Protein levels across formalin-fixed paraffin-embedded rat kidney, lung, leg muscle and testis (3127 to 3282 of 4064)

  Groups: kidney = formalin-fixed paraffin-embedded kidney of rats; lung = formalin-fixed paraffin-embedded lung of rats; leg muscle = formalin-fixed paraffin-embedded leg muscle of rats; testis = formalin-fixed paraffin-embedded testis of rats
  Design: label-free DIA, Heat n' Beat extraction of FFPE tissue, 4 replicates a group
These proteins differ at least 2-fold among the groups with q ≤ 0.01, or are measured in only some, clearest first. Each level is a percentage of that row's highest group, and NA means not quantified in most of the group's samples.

  Rdh14 – Retinol dehydrogenase 14  kidney = 70, lung = 38, leg muscle = 100, testis = 69
  Usp9y – ubiquitinyl hydrolase 1  kidney = 50, lung = 52, leg muscle = 51, testis = 100
  Prkcd – Protein kinase C delta type  kidney = 53, lung = 100, leg muscle = 57, testis = 40
  Mpc2 – Mitochondrial pyruvate carrier 2  kidney = 100, lung = 26, leg muscle = 41, testis = 52
  Loxl1 – protein-lysine 6-oxidase  kidney = 26, lung = 100, leg muscle = 34, testis = 24
  Upf2 – UPF2, regulator of nonsense mediated mRNA decay  kidney = 39, lung = 50, leg muscle = NA, testis = 100
  Poglut3 – Protein O-glucosyltransferase 3  kidney = 47, lung = 100, leg muscle = 47, testis = 49
  Fbxo7 – F-box only protein 7  kidney = 44, lung = 55, leg muscle = 36, testis = 100
  Prpf40b – Pre-mRNA-processing factor 40 homolog B  kidney = 41, lung = 80, leg muscle = NA, testis = 100
  Creld2 – Protein disulfide isomerase Creld2  kidney = 48, lung = 26, leg muscle = NA, testis = 100
  Rpl22l1  kidney = 100, lung = 62, leg muscle = 40, testis = 65
  Creb1 – Cyclic AMP-responsive element-binding protein 1  kidney = 71, lung = 100, leg muscle = 95, testis = 39
  Kifbp – KIF-binding protein  kidney = 44, lung = 36, leg muscle = NA, testis = 100
  Odad4 – Outer dynein arm-docking complex subunit 4  kidney = NA, lung = 23, leg muscle = NA, testis = 100
  Rp2 – Protein XRP2  kidney = 59, lung = 100, leg muscle = NA, testis = 37
  Srpra  kidney = 32, lung = 42, leg muscle = 100, testis = 36
  Tbl1xr1 – F-box-like/WD repeat-containing protein TBL1XR1  kidney = 33, lung = 56, leg muscle = NA, testis = 100
  Rbm45 – RNA-binding protein 45  kidney = 50, lung = 41, leg muscle = NA, testis = 100
  Ap1b1 – AP complex subunit beta  kidney = 100, lung = 66, leg muscle = 59, testis = 47
  Srsf5 – Serine/arginine-rich splicing factor 5  kidney = 29, lung = 39, leg muscle = 29, testis = 100
  Baiap2l1 – BAR/IMD domain-containing adapter protein 2-like 1  kidney = NA, lung = 100, leg muscle = NA, testis = 31
  Purb  kidney = 67, lung = 100, leg muscle = 63, testis = 43
  Hspa8-ps23 – Heat shock protein family A (Hsp70) member 8, pseudogene 23  kidney = 99, lung = 48, leg muscle = 100, testis = 60
  Ankrd44 – Ankyrin repeat domain 44  kidney = 43, lung = 100, leg muscle = NA, testis = 40
  Mrpl28 – Large ribosomal subunit protein bL28m  kidney = 100, lung = 37, leg muscle = 55, testis = 44
  Rragc – Ras-related GTP-binding protein  kidney = 95, lung = 55, leg muscle = 100, testis = 49
  Dhrs7b – Dehydrogenase/reductase SDR family member 7B  kidney = 100, lung = 45, leg muscle = 36, testis = 81
  Ube4a – Ubiquitin conjugation factor E4 A  kidney = 53, lung = 44, leg muscle = 47, testis = 100
  Slc4a1ap – Solute carrier family 4 member 1 adaptor protein  kidney = 38, lung = 49, leg muscle = NA, testis = 100
  Mrpl47 – Large ribosomal subunit protein uL29m  kidney = 100, lung = 40, leg muscle = 81, testis = 55
  Pkp3 – Plakophilin-3  kidney = 100, lung = 42, leg muscle = NA, testis = NA
  Nhlrc2 – NHL repeat-containing protein 2  kidney = 92, lung = 100, leg muscle = 28, testis = 44
  Plscr3 – Phospholipid scramblase 3  kidney = 40, lung = 100, leg muscle = NA, testis = NA
  Pnpla6 – Patatin-like phospholipase domain containing 6  kidney = 100, lung = 72, leg muscle = 95, testis = 44
  Plekha6 – Pleckstrin homology domain containing A6  kidney = 100, lung = 29, leg muscle = NA, testis = 65
  Zwint – Outer kinetochore KNL1 complex subunit ZWINT  kidney = 32, lung = 79, leg muscle = NA, testis = 100
  Rad50 – DNA repair protein RAD50  kidney = 32, lung = 37, leg muscle = 100, testis = 47
  Smg9 – Nonsense-mediated mRNA decay factor SMG9  kidney = 18, lung = 49, leg muscle = NA, testis = 100
  Wdfy3 – WD repeat and FYVE domain-containing protein 3  kidney = 100, lung = 38, leg muscle = NA, testis = NA
  Cstf3 – Cleavage stimulation factor subunit 3  kidney = 49, lung = 43, leg muscle = NA, testis = 100
  Diaph2 – Diaphanous-related formin 2  kidney = 96, lung = 100, leg muscle = NA, testis = 43
  Ccar2 – Cell cycle and apoptosis regulator 2  kidney = 45, lung = 62, leg muscle = 44, testis = 100
  Pafah2 – Platelet-activating factor acetylhydrolase 2, cytoplasmic  kidney = 100, lung = 69, leg muscle = NA, testis = 48
  Apob  kidney = 32, lung = 91, leg muscle = 100, testis = 39
  Ubr7 – Putative E3 ubiquitin-protein ligase UBR7  kidney = 38, lung = NA, leg muscle = NA, testis = 100
  Rab22a – RAB22A, member RAS oncogene family  kidney = 70, lung = 100, leg muscle = NA, testis = 37
  Usp6nl – USP6 N-terminal-like protein  kidney = 28, lung = 100, leg muscle = NA, testis = NA
  Rhob – Rho-related GTP-binding protein RhoB  kidney = 61, lung = 100, leg muscle = NA, testis = 45
  Calu – Calumenin  kidney = 50, lung = 100, leg muscle = 83, testis = 62
  Stx16 – Syntaxin 16  kidney = 79, lung = 100, leg muscle = 51, testis = 36
  Glb1l3 – Beta-galactosidase-1-like protein 3  kidney = NA, lung = NA, leg muscle = 100, testis = 40
  Pus7 – Pseudouridylate synthase 7 homolog  kidney = 30, lung = 69, leg muscle = NA, testis = 100
  Cops5 – COP9 signalosome complex subunit 5  kidney = 48, lung = 48, leg muscle = 51, testis = 100
  Rab3gap2 – RAB3 GTPase activating non-catalytic protein subunit 2  kidney = 49, lung = 55, leg muscle = 53, testis = 100
  Dennd10 – DENN domain containing 10  kidney = 100, lung = 95, leg muscle = NA, testis = 38
  Specc1 – Sperm antigen with calponin homology and coiled-coil domains 1  kidney = 69, lung = 100, leg muscle = 66, testis = 33
  Ptpn12 – Tyrosine-protein phosphatase non-receptor type 12  kidney = 58, lung = 100, leg muscle = NA, testis = 41
  Psmf1 – Proteasome inhibitor PI31 subunit  kidney = 44, lung = 67, leg muscle = 43, testis = 100
  Mtpn – Myotrophin  kidney = 55, lung = 80, leg muscle = 44, testis = 100
  Htatsf1 – 17S U2 SnRNP complex component HTATSF1  kidney = 49, lung = 80, leg muscle = 50, testis = 100
  Gmppb  kidney = 100, lung = 74, leg muscle = 66, testis = 47
  Prpf18  kidney = 27, lung = 43, leg muscle = NA, testis = 100
  Ccdc90b – Coiled-coil domain-containing protein 90B, mitochondrial  kidney = 100, lung = 87, leg muscle = NA, testis = 42
  Ube4b – Ubiquitin conjugation factor E4  kidney = 29, lung = 33, leg muscle = 100, testis = 57
  Sgta – Small glutamine-rich tetratricopeptide repeat-containing protein alpha  kidney = 100, lung = 49, leg muscle = 75, testis = 90
  Parp12 – Protein mono-ADP-ribosyltransferase PARP12  kidney = 91, lung = 100, leg muscle = NA, testis = 45
  Rad21 – RAD21 cohesin complex component  kidney = 82, lung = 100, leg muscle = 78, testis = 42
  Lmnb1 – Lamin-B1  kidney = 42, lung = 100, leg muscle = 57, testis = 44
  Stk4 – Serine/threonine kinase 4  kidney = 55, lung = 99, leg muscle = 35, testis = 100
  Ripor2 – Rho family-interacting cell polarization regulator 2  kidney = 45, lung = 56, leg muscle = 34, testis = 100
  Zc3h15 – Zinc finger CCCH domain-containing protein 15  kidney = 55, lung = 40, leg muscle = 57, testis = 100
  Ccdc22 – Coiled-coil domain-containing protein 22  kidney = 100, lung = 85, leg muscle = 49, testis = 38
  Coa7 – Cytochrome c oxidase assembly factor 7  kidney = 100, lung = NA, leg muscle = NA, testis = 40
  Bcl7b – BAF chromatin remodeling complex subunit BCL7B  kidney = 41, lung = 100, leg muscle = NA, testis = 97
  Ak7 – Adenylate kinase 7  kidney = NA, lung = 26, leg muscle = NA, testis = 100
  Clic2 – Chloride intracellular channel protein 2  kidney = 100, lung = NA, leg muscle = NA, testis = 32
  Rufy3 – RUN and FYVE domain containing 3  kidney = 100, lung = 38, leg muscle = NA, testis = 67
  Pdzd8 – PDZ domain-containing protein 8  kidney = 38, lung = 66, leg muscle = NA, testis = 100
  Pdpk1 – 3-phosphoinositide-dependent protein kinase 1  kidney = 46, lung = 46, leg muscle = NA, testis = 100
  Eny2 – Transcription and mRNA export factor ENY2  kidney = 46, lung = 53, leg muscle = NA, testis = 100
  Rab37 – small monomeric GTPase  kidney = 100, lung = NA, leg muscle = NA, testis = 26
  Aspg – 60 kDa lysophospholipase  kidney = 100, lung = 52, leg muscle = NA, testis = NA
  Wdr18 – WD repeat-containing protein 18  kidney = 40, lung = 81, leg muscle = NA, testis = 100
  Mcm5 – DNA replication licensing factor MCM5  kidney = 42, lung = 63, leg muscle = 43, testis = 100
  Prpf38a – Pre-mRNA-splicing factor 38B  kidney = 63, lung = 81, leg muscle = 17, testis = 100
  Nckipsd – NCK interacting protein with SH3 domain  kidney = 22, lung = 21, leg muscle = NA, testis = 100
  Psmb10 – Proteasome subunit beta type-10  kidney = 36, lung = 100, leg muscle = 36, testis = 30
  Myo5b – Myosin Vb  kidney = 100, lung = 87, leg muscle = NA, testis = 46
  Spag7 – Sperm-associated antigen 7  kidney = 41, lung = 63, leg muscle = 59, testis = 100
  Srpx – Sushi repeat-containing protein SRPX  kidney = NA, lung = 32, leg muscle = 100, testis = NA
  Cog4 – Conserved oligomeric Golgi complex subunit 4  kidney = 45, lung = 62, leg muscle = NA, testis = 100
  Bcl2l1 – Bcl-2-like protein 1  kidney = 100, lung = 41, leg muscle = 84, testis = 47
  Ctla2a – Cytotoxic T lymphocyte-associated protein 2 alpha  kidney = 40, lung = 100, leg muscle = NA, testis = NA
  Polr2e – DNA-directed RNA polymerases I, II, and III subunit RPABC1  kidney = 55, lung = 67, leg muscle = 30, testis = 100
  Arhgap24 – Rho GTPase-activating protein 24  kidney = 100, lung = 46, leg muscle = NA, testis = NA
  Cntfr – Ciliary neurotrophic factor receptor subunit alpha  kidney = NA, lung = 27, leg muscle = 100, testis = 38
  Dnajc9 – DnaJ heat shock protein family (Hsp40) member C9  kidney = 50, lung = 100, leg muscle = 23, testis = 76
  Dnajc2 – DnaJ homolog subfamily C member 2  kidney = 39, lung = 34, leg muscle = 51, testis = 100
  Mki67 – Marker of proliferation Ki-67  kidney = 27, lung = 100, leg muscle = NA, testis = 93
  Raph1 – Ras association (RalGDS/AF-6) and pleckstrin homology domains 1  kidney = 40, lung = 100, leg muscle = NA, testis = 46
  Slc1a1 – Excitatory amino acid transporter 3  kidney = 100, lung = 43, leg muscle = NA, testis = NA
  Smyd5 – Protein-lysine N-trimethyltransferase SMYD5  kidney = 46, lung = 42, leg muscle = NA, testis = 100
  Rps6ka1 – Ribosomal protein S6 kinase  kidney = 100, lung = 47, leg muscle = NA, testis = 21
  Zfr – Zinc finger RNA-binding protein  kidney = 47, lung = 67, leg muscle = NA, testis = 100
  Nelfe – Negative elongation factor E  kidney = 41, lung = 82, leg muscle = NA, testis = 100
  Ints14 – Integrator complex subunit 14  kidney = 35, lung = 59, leg muscle = NA, testis = 100
  Dut – Deoxyuridine 5'-triphosphate nucleotidohydrolase  kidney = 100, lung = 54, leg muscle = 41, testis = 83
  Cdkn2c – Cyclin-dependent kinase 4 inhibitor C  kidney = 82, lung = 100, leg muscle = NA, testis = 43
  Hsbp1 – Heat shock factor-binding protein 1  kidney = 46, lung = 86, leg muscle = NA, testis = 100
  Pcyt2 – Ethanolamine-phosphate cytidylyltransferase  kidney = 93, lung = 43, leg muscle = 87, testis = 100
  Golga1 – Golgin subfamily A member 1  kidney = 42, lung = 68, leg muscle = NA, testis = 100
  Arpc5l – Actin-related protein 2/3 complex subunit 5-like protein  kidney = 100, lung = 66, leg muscle = 52, testis = 38
  Gpsm1 – G-protein-signaling modulator 1  kidney = 29, lung = 20, leg muscle = NA, testis = 100
  ENSRNOG00000065543 – Histidine kinase/HSP90-like ATPase domain-containing protein  kidney = 35, lung = NA, leg muscle = NA, testis = 100
  Ciao2a  kidney = 100, lung = 95, leg muscle = 26, testis = 42
  Thoc3  kidney = 60, lung = 49, leg muscle = 34, testis = 100
  Ndel1 – Nuclear distribution protein nudE-like 1  kidney = 93, lung = 100, leg muscle = NA, testis = 35
  Ahdc1 – AT hook, DNA binding motif, containing 1  kidney = 37, lung = NA, leg muscle = NA, testis = 100
  Tbc1d1  kidney = 49, lung = 35, leg muscle = NA, testis = 100
  Strn4 – Striatin 4  kidney = 42, lung = 100, leg muscle = NA, testis = 73
  F5 – Coagulation factor V  kidney = 31, lung = 100, leg muscle = NA, testis = NA
  Ckmt1 – Creatine kinase U-type, mitochondrial  kidney = 100, lung = 39, leg muscle = 100, testis = NA
  Mapk14 – Mitogen-activated protein kinase 14  kidney = 84, lung = 88, leg muscle = 100, testis = 48
  Usp25 – Ubiquitin carboxyl-terminal hydrolase 25  kidney = 44, lung = 100, leg muscle = NA, testis = 83
  Sestd1 – SEC14 domain and spectrin repeat-containing protein 1  kidney = 94, lung = 100, leg muscle = NA, testis = 35
  Pgghg – Protein-glucosylgalactosylhydroxylysine glucosidase  kidney = 87, lung = 73, leg muscle = 100, testis = 24
  Luzp1 – Leucine zipper protein 1  kidney = 69, lung = 100, leg muscle = NA, testis = 45
  Cab39 – Calcium binding protein 39  kidney = 74, lung = 100, leg muscle = 47, testis = 93
  Rabepk – Rab9 effector protein with kelch motifs  kidney = 38, lung = NA, leg muscle = NA, testis = 100
  Osbpl3 – Oxysterol-binding protein  kidney = 100, lung = NA, leg muscle = NA, testis = 42
  Cpeb3 – Cytoplasmic polyadenylation element binding protein 3  kidney = 47, lung = 28, leg muscle = 62, testis = 100
  Bola1 – BolA-like protein 1  kidney = 74, lung = 48, leg muscle = 81, testis = 100
  Actl6a – Actin-like protein 6A  kidney = 47, lung = 59, leg muscle = 46, testis = 100
  Ogdhl – 2-oxoglutarate dehydrogenase-like, mitochondrial  kidney = 31, lung = NA, leg muscle = NA, testis = 100
  Hint1l2 – Histidine triad nucleotide binding protein 1 like 2  kidney = 48, lung = NA, leg muscle = 100, testis = 48
  Flad1  kidney = 96, lung = 47, leg muscle = 100, testis = 71
  Hrasl1 – small monomeric GTPase  kidney = 95, lung = 76, leg muscle = 100, testis = 48
  Grk2 – Beta-adrenergic receptor kinase 1  kidney = 61, lung = 100, leg muscle = NA, testis = 33
  Rad23a – UV excision repair protein RAD23  kidney = 47, lung = 92, leg muscle = 96, testis = 100
  Pfkp – ATP-dependent 6-phosphofructokinase  kidney = 51, lung = 46, leg muscle = 66, testis = 100
  Ptprm – protein-tyrosine-phosphatase  kidney = 37, lung = 100, leg muscle = 40, testis = NA
  Gas7 – Growth arrest-specific protein 7  kidney = NA, lung = 19, leg muscle = NA, testis = 100
  Gid8  kidney = 48, lung = 55, leg muscle = 45, testis = 100
  Rbmxrtl – RNA-binding motif protein, X chromosome retrogene-like  kidney = 85, lung = 92, leg muscle = 49, testis = 100
  Exosc7 – Ribosomal RNA-processing protein 42  kidney = 41, lung = 65, leg muscle = NA, testis = 100
  Copz1 – Coatomer subunit zeta  kidney = 100, lung = 96, leg muscle = 42, testis = 66
  Otub2 – ubiquitinyl hydrolase 1  kidney = NA, lung = 20, leg muscle = NA, testis = 100
  Zfp512 – Zinc finger protein 512  kidney = 52, lung = 100, leg muscle = NA, testis = 43
  Mrc2 – C-type mannose receptor 2  kidney = 51, lung = 100, leg muscle = 73, testis = 21
  Reps2 – RALBP1 associated Eps domain containing 2  kidney = 41, lung = 87, leg muscle = NA, testis = 100
  Camk1 – Calcium/calmodulin-dependent protein kinase type 1  kidney = 29, lung = 100, leg muscle = NA, testis = NA
  Tollip – Toll-interacting protein  kidney = 100, lung = 81, leg muscle = 47, testis = 93
  Srsf10 – Serine and arginine rich splicing factor 10  kidney = 46, lung = 42, leg muscle = 31, testis = 100
  Bcat2 – Branched-chain-amino-acid aminotransferase, mitochondrial  kidney = 89, lung = 40, leg muscle = 75, testis = 100
  Tusc1 – Tumor suppressor candidate 1  kidney = 32, lung = 31, leg muscle = NA, testis = 100
  Pld3 – 5'-3' exonuclease PLD3  kidney = 81, lung = 100, leg muscle = NA, testis = 44